Whole-brain proteome of adult mice given vehicle, lipopolysaccharide, or lipopolysaccharide with salicylic acid or a LAT1-targeted salicylic acid derivative

Adult mice received vehicle, bacterial lipopolysaccharide (LPS), or LPS together with either salicylic acid or an amino-acid-conjugated salicylic acid derivative (SA-AA), and whole brains were analysed. LPS is a Gram-negative cell-wall component that activates TLR4 signalling and provokes systemic inflammation that reaches the brain as neuroinflammation. Salicylic acid is the active anti-inflammatory metabolite of aspirin. The derivative is built to be carried by LAT1 (SLC7A5), a large neutral amino acid transporter at the blood-brain barrier, to improve its delivery into the brain.

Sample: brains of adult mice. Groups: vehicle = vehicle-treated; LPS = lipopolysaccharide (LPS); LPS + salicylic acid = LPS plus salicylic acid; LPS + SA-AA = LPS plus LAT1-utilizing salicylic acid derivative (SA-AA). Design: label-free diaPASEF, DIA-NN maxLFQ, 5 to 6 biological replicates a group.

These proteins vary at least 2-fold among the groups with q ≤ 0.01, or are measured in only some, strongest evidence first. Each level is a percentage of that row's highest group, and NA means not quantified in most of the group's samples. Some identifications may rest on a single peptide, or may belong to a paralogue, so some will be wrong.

• Serpina3n — vehicle = 11, LPS = 66, LPS + salicylic acid = 100, LPS + SA-AA = 71
• Hp — vehicle = 11, LPS = 99, LPS + salicylic acid = 100, LPS + SA-AA = 90
• Gbp5 — vehicle = 12, LPS = 80, LPS + salicylic acid = 100, LPS + SA-AA = 83
• Gbp2 — vehicle = 18, LPS = 66, LPS + salicylic acid = 100, LPS + SA-AA = 76
• S100a9 — vehicle = 8, LPS = 46, LPS + salicylic acid = 100, LPS + SA-AA = 30
• Serpina3m/Serpina3n — vehicle = 18, LPS = 71, LPS + salicylic acid = 100, LPS + SA-AA = 77
• Ifit1 — vehicle = 17, LPS = 70, LPS + salicylic acid = 100, LPS + SA-AA = 77
• Hpx — vehicle = 31, LPS = 100, LPS + salicylic acid = 98, LPS + SA-AA = 88
• Lgals3bp — vehicle = 25, LPS = 91, LPS + salicylic acid = 100, LPS + SA-AA = 91
• Cd14 — vehicle = 16, LPS = 72, LPS + salicylic acid = 100, LPS + SA-AA = 69
• Ctsc — vehicle = 26, LPS = 77, LPS + salicylic acid = 100, LPS + SA-AA = 88
• Orm2/Orm1 — vehicle = 23, LPS = 99, LPS + salicylic acid = 100, LPS + SA-AA = 84
• Ncf1 — vehicle = 24, LPS = 92, LPS + salicylic acid = 100, LPS + SA-AA = 90
• Orm1 — vehicle = 23, LPS = 94, LPS + salicylic acid = 96, LPS + SA-AA = 100
• B2m — vehicle = 40, LPS = 87, LPS + salicylic acid = 100, LPS + SA-AA = 77
• Csf1r — vehicle = 46, LPS = 98, LPS + salicylic acid = 85, LPS + SA-AA = 100
• Apod — vehicle = 35, LPS = 96, LPS + salicylic acid = 100, LPS + SA-AA = 78
• Pycard — vehicle = 44, LPS = 85, LPS + salicylic acid = 98, LPS + SA-AA = 100
• Igfbp7 — vehicle = 38, LPS = 76, LPS + salicylic acid = 100, LPS + SA-AA = 88
• Gbp7 — vehicle = 39, LPS = 92, LPS + salicylic acid = 100, LPS + SA-AA = 92
• Itih4 — vehicle = 47, LPS = 89, LPS + salicylic acid = 100, LPS + SA-AA = 91
• Ctss — vehicle = 47, LPS = 100, LPS + salicylic acid = 80, LPS + SA-AA = 95
• Stat1 — vehicle = 45, LPS = 74, LPS + salicylic acid = 100, LPS + SA-AA = 82

All the proteins that vary rise above vehicle levels, and most fall into three groups: interferon-induced proteins (Gbp2, Gbp5, Gbp7, Ifit1, Stat1, B2m), microglial and myeloid markers (Csf1r, Cd14, Ctss, Ncf1, S100a9), and acute-phase proteins such as haptoglobin, orosomucoids, hemopexin, Itih4 and Serpina3n. Many of the acute-phase proteins are made mainly by the liver and reach the brain through its blood content and a more permeable blood-brain barrier, so they partly reflect the systemic response to LPS; Serpina3n, by contrast, is also made by reactive astrocytes. In neither drug-treated group do these proteins fall back to vehicle levels.